Title: Protein expression across nine mouse tissues: brain, brown fat, heart, kidney, liver, lung, pancreas, spleen and testis (rows 1–204 of 3679)

Protein extracts from nine tissues of healthy mice were separated by SDS-PAGE, cut into gel fractions, digested with trypsin and analysed by LC-MS/MS. Abundance is estimated from spectral counts, the number of peptide spectra matched to each protein, without phosphopeptide enrichment. The survey was run alongside a phosphoproteome map of the same tissues.

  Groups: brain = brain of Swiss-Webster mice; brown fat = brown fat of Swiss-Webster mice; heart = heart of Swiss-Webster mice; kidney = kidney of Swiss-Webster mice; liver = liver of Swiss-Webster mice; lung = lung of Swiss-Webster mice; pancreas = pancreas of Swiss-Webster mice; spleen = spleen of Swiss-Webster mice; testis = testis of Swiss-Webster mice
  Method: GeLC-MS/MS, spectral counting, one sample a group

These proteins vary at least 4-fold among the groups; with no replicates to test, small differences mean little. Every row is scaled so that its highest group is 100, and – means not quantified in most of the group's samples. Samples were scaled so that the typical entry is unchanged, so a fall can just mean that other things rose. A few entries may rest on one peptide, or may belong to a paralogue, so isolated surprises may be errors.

gene	description	brain	brown fat	heart	kidney	liver	lung	pancreas	spleen	testis
Fasn	Fatty acid synthase	11	100	7	8	14	13	15	5	8
Ahnak	AHNAK nucleoprotein isoform 1	6	75	56	2	7	100	23	22	23
Cps1	Carbamoyl-phosphate synthase [ammonia], mitochondrial	<1	3	6	9	100	2	6	<1	<1
Acaca	Acetyl-CoA carboxylase 1	10	100	4	5	14	8	6	4	11
Atp2a2	Sarcoplasmic/endoplasmic reticulum calcium ATPase 2	17	9	100	10	7	8	11	4	7
Alb	Albumin	19	100	89	55	48	91	64	30	44
Lrp2	Low-density lipoprotein receptor-related protein 2	–	–	<1	100	5	3	–	<1	–
Tuba1a	Tubulin alpha-1A chain	100	26	27	27	18	35	20	30	32
Slc25a4	ADP/ATP translocase 1	19	33	100	27	10	12	15	8	6
Acacb	Acetyl-CoA carboxylase 2	2	100	16	4	13	2	13	1	2
Aco2	Aconitate hydratase, mitochondrial	28	100	62	34	18	10	14	7	7
Eef1a1	Elongation factor 1-alpha 1	22	33	25	35	27	30	100	41	31
Amy2a5	Pancreatic alpha-amylase 2a5	<1	<1	<1	<1	2	9	100	6	–
Mtap2	Microtubule-associated protein 2	100	4	–	<1	<1	<1	<1	–	–
Ryr2	Ryanodine receptor 2	28	<1	100	<1	<1	<1	–	<1	<1
Acly	ATP-citrate synthase	19	100	8	13	23	22	20	8	11
Tubb2b	Tubulin beta-2B chain	100	33	28	35	21	30	23	30	27
Atp5b	ATP synthase subunit beta, mitochondrial	34	33	100	61	28	20	33	22	16
Flna	Filamin-A	15	46	47	54	26	100	36	69	34
Acaa2	3-ketoacyl-CoA thiolase, mitochondrial	5	100	46	30	41	8	7	5	6
Hdlbp	Vigilin	4	13	10	13	23	14	100	8	5
Ogdh	2-oxoglutarate dehydrogenase complex component E1	17	100	69	34	15	16	11	9	8
Atp1a3	Sodium/potassium-transporting ATPase subunit alpha-3	100	19	20	34	9	7	8	4	4
Atp5a1	ATP synthase subunit alpha, mitochondrial	31	27	100	47	27	20	22	13	16
Macf1	Microtubule-actin cross-linking factor 1	36	22	28	57	24	100	10	46	33
Gpd1	Glycerol-3-phosphate dehydrogenase [NAD(+)], cytoplasmic	6	100	9	16	14	3	4	<1	3
Rrbp1	Ribosome-binding protein 1	<1	15	7	12	39	22	100	9	7
Ucp1	Mitochondrial brown fat uncoupling protein 1	<1	100	7	2	<1	<1	–	<1	–
Nnt	NAD(P) transhydrogenase, mitochondrial	<1	6	100	40	26	13	30	8	9
P4hb	Protein disulfide-isomerase	6	13	11	14	31	24	100	10	10
Acadvl	Very long-chain specific acyl-CoA dehydrogenase, mitochondrial	3	100	61	22	17	7	7	2	5
Ctrb1	Chymotrypsinogen B	–	–	<1	–	2	2	100	1	–
Tln1	Talin-1	23	100	53	73	42	96	51	84	38
Mtap1a	Microtubule-associated protein 1A	100	5	7	–	<1	1	–	1	1
Cpt1b	Carnitine O-palmitoyltransferase 1, muscle isoform	–	100	82	8	1	<1	–	–	<1
Dmbt1	Scavenger receptor cysteine-rich domain-containing protein DMBT1	–	–	–	–	–	<1	100	1	–
Hadha	Trifunctional enzyme subunit alpha, mitochondrial	11	100	83	36	37	11	13	10	12
Tkt	Transketolase	25	100	9	31	23	32	23	26	9
Mtap1b	Microtubule-associated protein 1B	100	8	5	<1	<1	8	3	<1	19
Gpd2	Glycerol-3-phosphate dehydrogenase, mitochondrial	26	100	7	13	15	8	2	6	1
Ncam1	Neural cell adhesion molecule 1	100	4	1	2	<1	–	–	<1	–
Ckb	Creatine kinase B-type	100	13	12	5	4	9	12	6	4
Hba-a2	Putative uncharacterized protein	34	76	62	41	52	100	38	72	22
Sdha	Succinate dehydrogenase [ubiquinone] flavoprotein subunit, mitochondrial	21	100	92	47	27	14	15	10	18
Gcn1l1	GCN1 general control of amino-acid synthesis 1-like 1	18	18	23	44	39	20	100	26	45
Hspa5	Endoplasmic reticulum chaperone BiP	23	44	35	28	46	33	100	24	46
Plin	perilipin	–	100	<1	–	<1	<1	–	–	<1
Spna2	Spectrin alpha chain, brain	100	93	54	76	20	47	49	27	40
Pdia2	Protein disulfide-isomerase A2	–	–	–	–	<1	1	100	3	–
Vps13c	Intermembrane lipid transfer protein VPS13C	29	100	34	22	31	27	17	33	21
Myh9	Myosin-9	34	63	42	76	57	81	100	71	22
Hbb-b1	Hemoglobin subunit beta-1	36	80	66	43	61	100	32	64	23
Pkm2	Pyruvate kinase isozymes M1/M2	44	100	61	27	9	25	29	26	22
Copa	Coatomer subunit alpha	24	37	38	27	31	36	100	33	29
Naca	Nascent polypeptide-associated complex subunit alpha, muscle-specific form	2	20	100	3	3	5	3	5	3
RP23-395H4.4	Elastase-2A	–	–	–	–	1	<1	100	2	–
Dmxl2	DmX-like protein 2	100	2	<1	3	1	–	5	–	12
Snd1	Staphylococcal nuclease domain-containing protein 1	13	16	15	17	36	16	100	12	9
Cad	Multifunctional protein CAD	15	7	13	11	20	14	100	35	41
Dmd	Dystrophin	<1	–	100	<1	<1	1	1	–	<1
Cubn	Cubilin	–	–	–	100	2	–	–	–	–
Pcx	Putative uncharacterized protein	27	100	21	58	72	17	36	7	15
Mb	Myoglobin	–	14	100	10	2	10	–	<1	–
Actb	Actin, cytoplasmic 1	91	31	17	50	42	62	39	100	38
Immt	MICOS complex subunit Mic60	6	100	56	40	19	14	14	10	11
Dpysl2	Dihydropyrimidinase-related protein 2	100	27	28	17	14	51	9	12	11
Atp1a1	Sodium/potassium-transporting ATPase subunit alpha-1	38	18	62	100	24	21	15	12	9
Fabp4	Fatty acid-binding protein, adipocyte	<1	100	21	7	4	2	9	<1	3
Hspd1	60 kDa heat shock protein, mitochondrial	43	100	94	77	69	20	42	24	23
Hspa9	Stress-70 protein, mitochondrial	30	100	66	44	44	20	22	17	21
Pnliprp1	Inactive pancreatic lipase-related protein 1	–	–	–	–	<1	2	100	2	–
C3	Complement C3	5	100	90	31	82	75	24	28	30
Aldoa	Fructose-bisphosphate aldolase A	100	78	68	27	8	27	20	16	17
Hadhb	Trifunctional enzyme subunit beta, mitochondrial	7	100	69	27	18	6	9	10	15
Atp2b2	Plasma membrane calcium-transporting ATPase 2	100	8	8	6	1	6	2	2	3
Acsl1	Long-chain-fatty-acid--CoA ligase 1	8	100	72	27	48	10	5	6	3
Hyou1	Hypoxia up-regulated protein 1	26	24	24	21	54	31	100	19	36
Slc25a3	Solute carrier family 25 member 3	20	28	100	45	20	14	22	13	9
Spnb2	Spectrin beta chain, brain 1	88	100	52	90	16	38	44	30	34
Atp2a1	Sarcoplasmic/endoplasmic reticulum calcium ATPase 1	21	100	81	12	7	23	11	5	7
Srl	Sarcalumenin	–	17	100	1	–	7	–	–	–
Adh1	Alcohol dehydrogenase 1	–	12	4	30	100	20	2	–	1
Gm3200	similar to Glyceraldehyde-3-phosphate dehydrogenase	100	78	100	69	42	34	8	46	26
Trf	Serotransferrin	19	100	98	48	75	71	46	34	40
Pzp	Pregnancy zone protein	11	100	71	34	42	69	27	26	15
Iqgap1	Ras GTPase-activating-like protein IQGAP1	9	46	40	69	9	100	66	87	32
Sucla2	Succinate--CoA ligase [ADP-forming] subunit beta, mitochondrial	17	100	48	22	19	9	11	8	20
Ank2	Ankyrin-2	100	8	15	4	<1	<1	–	–	3
Mdh2	Malate dehydrogenase, mitochondrial	49	100	94	42	35	13	17	16	13
Akap12	A-kinase anchor protein 12	45	22	35	11	4	99	32	45	100
Aldh1l1	Cytosolic 10-formyltetrahydrofolate dehydrogenase	29	30	1	53	100	9	31	4	10
Hspg2	Basement membrane-specific heparan sulfate proteoglycan core protein	<1	96	100	30	4	27	4	3	5
Flnb	Filamin-B	10	66	54	100	58	69	91	30	22
Rpn2	Dolichyl-diphosphooligosaccharide--protein glycosyltransferase subunit 2	7	19	18	24	39	27	100	32	36
Cs	Citrate synthase, mitochondrial	32	100	88	24	11	10	12	11	12
Myh11	Myosin-11	17	14	18	29	17	49	29	46	100
Pygm	Glycogen phosphorylase, muscle form	29	54	100	14	8	31	3	6	7
Ndufs1	NADH-ubiquinone oxidoreductase 75 kDa subunit, mitochondrial	10	99	100	42	28	15	18	16	12
Cel	Bile salt-activated lipase	–	–	–	–	<1	<1	100	2	–
Ckm	Creatine kinase M-type	<1	64	100	3	–	27	–	–	–
Ywhaz	14-3-3 protein zeta/delta	100	23	31	34	20	29	21	17	22
Serpina3k	Serine protease inhibitor A3K	7	100	85	39	48	81	42	20	36
Lrp1	Prolow-density lipoprotein receptor-related protein 1	60	32	30	20	100	54	9	29	34
Lrpprc	Leucine-rich PPR motif-containing protein, mitochondrial	30	83	100	45	38	15	25	25	25
Etfa	Electron transfer flavoprotein subunit alpha, mitochondrial	13	100	69	30	33	12	13	10	10
Hadh	Hydroxyacyl-coenzyme A dehydrogenase, mitochondrial	4	100	39	29	31	11	10	7	12
Dld	Dihydrolipoyl dehydrogenase, mitochondrial	29	100	63	34	18	14	24	8	15
Synj1	Synaptojanin-1	100	3	4	1	<1	7	–	4	9
Vcl	Vinculin	20	88	83	46	39	100	34	53	38
Ces3	Carboxylesterase 3	–	100	11	24	47	40	4	–	<1
Dync2h1	Cytoplasmic dynein 2 heavy chain 1	14	<1	<1	16	<1	5	3	<1	100
Pnlip	Pancreatic triacylglycerol lipase	–	–	–	–	<1	4	100	3	–
LOC100044223	Alpha-enolase	63	100	28	76	28	19	29	29	24
Tns1	Tensin-1	<1	14	29	15	–	100	<1	2	3
Rtn4	Reticulon-4	100	18	34	10	8	24	7	15	27
Hspa2	Heat shock-related 70 kDa protein 2	8	–	<1	2	–	3	–	<1	100
Vdac1	Non-selective voltage-gated ion channel VDAC1	12	37	100	28	17	14	10	9	9
Cat	Catalase	8	34	19	42	100	33	7	12	7
Ugcgl1	UDP-glucose:glycoprotein glucosyltransferase 1	25	31	35	37	29	34	100	47	52
Cpb1	pancreatic carboxypeptidase B1	–	–	–	–	–	1	100	5	<1
Tln2	Talin-2	98	74	55	100	22	36	37	18	20
Itpr1	Inositol 1,4,5-trisphosphate-gated calcium channel ITPR1	100	72	7	20	10	7	6	12	26
Nbea	Neurobeachin	100	3	2	2	<1	4	6	<1	3
Ass1	Argininosuccinate synthase	3	1	2	92	100	3	9	7	15
Acadl	Long-chain specific acyl-CoA dehydrogenase, mitochondrial	9	100	69	22	29	12	8	9	7
Tubb4	Tubulin beta-4 chain	100	23	25	29	16	30	23	28	31
Car3	Carbonic anhydrase 3	<1	100	22	9	51	20	19	3	3
Uqcrc1	Cytochrome b-c1 complex subunit 1, mitochondrial	11	100	96	46	18	14	26	11	14
Aldob	Fructose-bisphosphate aldolase B	2	5	5	86	100	1	2	1	<1
Eno3	Beta-enolase	23	43	100	14	5	12	4	8	5
Syn1	Synapsin-1	100	6	–	–	–	–	–	–	–
Dysf	Dysferlin	<1	32	100	47	17	24	13	15	<1
Fbp1	Fructose-1,6-bisphosphatase 1	–	–	<1	100	76	–	–	–	19
Agl	amylo-1,6-glucosidase, 4-alpha-glucanotransferase	30	85	100	19	41	10	6	4	4
Stxbp1	Syntaxin-binding protein 1	100	5	3	2	6	9	–	2	6
Copb2	Coatomer subunit beta'	16	34	25	35	36	32	100	36	29
1300010F03Rik	Uncharacterized protein KIAA0564 homolog	8	100	72	70	30	4	23	3	6
Ckmt2	Creatine kinase S-type, mitochondrial	6	18	100	8	<1	4	<1	<1	–
Mtap6	Microtubule-associated protein 6	100	<1	–	–	<1	2	–	–	–
Pfkm	ATP-dependent 6-phosphofructokinase, muscle type	63	47	100	14	4	15	2	7	13
Rpl23	Large ribosomal subunit protein uL14	5	8	6	9	17	8	100	6	6
Ahcy	Adenosylhomocysteinase	9	18	12	27	66	9	100	23	14
IPI00761611	Ring finger protein 213	1	28	23	50	56	41	4	100	19
Stx1b	Syntaxin-1B	100	2	–	–	–	–	–	–	–
Mug1	Murinoglobulin-1	7	97	100	49	76	65	29	30	29
Cpt2	Carnitine O-palmitoyltransferase 2, mitochondrial	4	100	54	36	26	8	11	6	26
Ywhae	14-3-3 protein epsilon	100	31	59	33	23	43	30	22	27
Vars	Valyl-tRNA synthetase	26	36	24	23	32	30	100	47	29
Pcca	Propionyl-CoA carboxylase alpha chain, mitochondrial	18	100	27	47	35	16	35	9	11
Mthfd1	C-1-tetrahydrofolate synthase, cytoplasmic	25	40	34	60	100	32	45	34	14
Spna1	Spectrin alpha chain, erythrocyte	<1	46	38	6	11	61	<1	100	<1
Lipe	Hormone-sensitive lipase	–	100	1	–	–	3	–	1	–
Idh2	Isocitrate dehydrogenase [NADP], mitochondrial	9	72	100	42	21	25	40	14	9
Bhmt	Betaine--homocysteine S-methyltransferase 1	–	–	–	1	100	–	–	–	4
Etfdh	Electron transfer flavoprotein-ubiquinone oxidoreductase, mitochondrial	10	100	80	29	26	6	11	6	9
Rpl3	Large ribosomal subunit protein uL3	<1	29	4	13	20	17	100	38	8
Cadps	Calcium-dependent secretion activator 1	100	<1	–	–	–	<1	–	–	–
Dnm1	Dynamin-1	100	7	<1	<1	<1	1	<1	–	<1
Iars	Isoleucyl-tRNA synthetase, cytoplasmic	24	32	31	20	30	24	100	29	22
Inmt	Indolethylamine N-methyltransferase	–	–	–	6	41	100	<1	–	–
Eif4g1	Eukaryotic translation initiation factor 4 gamma 1	20	40	29	7	40	28	100	40	27
Sec31a	Protein transport protein Sec31A	27	39	29	29	56	38	100	23	24
Vps13a	Intermembrane lipid transfer protein VPS13A	50	100	29	36	22	10	19	18	94
Acadm	Medium-chain specific acyl-CoA dehydrogenase, mitochondrial	3	100	74	59	26	6	4	7	6
Trip11	thyroid hormone receptor interactor 11	8	7	16	21	22	18	100	8	12
Flnc	Filamin-C	1	28	100	2	–	19	11	<1	15
Lama2	Laminin subunit alpha-2	–	31	100	4	<1	7	6	<1	1
Myof	Myoferlin	<1	<1	12	27	2	100	16	3	15
1300001I01Rik	hypothetical protein LOC74148	14	100	65	43	43	10	25	17	17
Fh1	Fumarate hydratase, mitochondrial	32	100	96	43	26	15	29	19	17
Syn2	Synapsin-2	100	3	–	–	5	–	–	–	–
Eno2	Gamma-enolase	100	40	38	19	10	9	8	9	10
Eef1g	Elongation factor 1-gamma	20	27	20	34	21	19	100	29	19
Atp6v1a	V-type proton ATPase catalytic subunit A	100	22	12	73	13	24	16	21	25
Anxa6	Annexin A6	42	100	62	36	34	77	46	43	24
Myom2	myomesin 2	–	5	100	<1	–	2	–	–	–
Wdr7	WD repeat-containing protein 7	100	3	1	2	<1	3	1	3	9
Nsf	Vesicle-fusing ATPase	100	19	11	21	8	16	15	16	7
Scp2	Sterol carrier protein 2	9	29	20	19	100	12	5	4	10
Cpa1	Carboxypeptidase A1	–	–	–	–	–	<1	100	3	–
Try4	Trypsin-4	16	30	34	21	22	21	100	18	13
Dnahc8	Dynein heavy chain 8, axonemal	<1	3	<1	<1	–	–	2	–	100
Slc27a2	Long-chain fatty acid transport protein 2	–	12	–	100	55	–	–	–	–
Pgk1	Phosphoglycerate kinase 1	71	100	82	67	62	27	47	35	18
Lars	Leucyl-tRNA synthetase, cytoplasmic	26	33	32	21	44	31	100	37	34
Uqcrfs1	Cytochrome b-c1 complex subunit Rieske, mitochondrial	11	100	99	44	24	8	11	4	9
Oplah	5-oxoprolinase	15	100	38	32	46	29	14	2	18
Lrba	Lipopolysaccharide-responsive and beige-like anchor protein	26	29	8	100	38	19	63	24	43
Fermt2	Fermitin family homolog 2	21	48	49	33	24	100	5	21	7
Hk1	Hexokinase-1	68	35	100	35	4	24	2	14	16
Dctn1	Dynactin subunit 1	100	46	48	40	14	53	66	29	34
Crmp1	Dihydropyrimidinase-related protein 1	100	<1	<1	–	3	–	–	–	–
Ldhb	L-lactate dehydrogenase B chain	75	82	100	73	12	17	9	5	36
Myh10	Myosin-10	100	18	21	25	6	35	16	12	41
Acox1	Peroxisomal acyl-coenzyme A oxidase 1	9	30	22	79	100	10	1	3	8
Cspg4	Chondroitin sulfate proteoglycan 4	16	100	42	29	–	38	4	<1	6
Dlat	Dihydrolipoyllysine-residue acetyltransferase component of pyruvate dehydrogenase complex, mitochondrial	27	100	78	31	14	13	11	6	19
IPI00123176	37 kDa protein	83	73	100	53	40	28	21	30	23
Ehhadh	Peroxisomal bifunctional enzyme	–	36	2	100	97	2	1	<1	–
Utrn	utrophin	8	100	70	50	45	73	38	15	10
Glud1	Glutamate dehydrogenase 1, mitochondrial	50	71	35	52	100	35	31	20	15
Uqcrc2	Cytochrome b-c1 complex subunit 2, mitochondrial	10	100	73	35	36	15	26	21	23
Ldb3	LIM domain-binding protein 3	–	4	100	–	–	3	–	–	–
Rgn	Regucalcin	–	–	–	2	100	<1	<1	–	–

Known tissue markers peak where expected: Ucp1 in brown fat, carbamoyl-phosphate synthase in liver, megalin (Lrp2) in kidney, ryanodine receptor 2 in heart, Map2 and neurofascin in brain, pancreatic amylase in pancreas and hexokinase-3 in spleen. Brown fat also has the highest counts for the lipogenic enzymes fatty acid synthase, ATP-citrate synthase and acetyl-CoA carboxylase, and for many mitochondrial oxidative enzymes. Albumin is detected in every tissue and complement C4-B in every tissue except brain; both largely reflect blood within the organs. Spectral counting compresses the range between abundant and scarce proteins.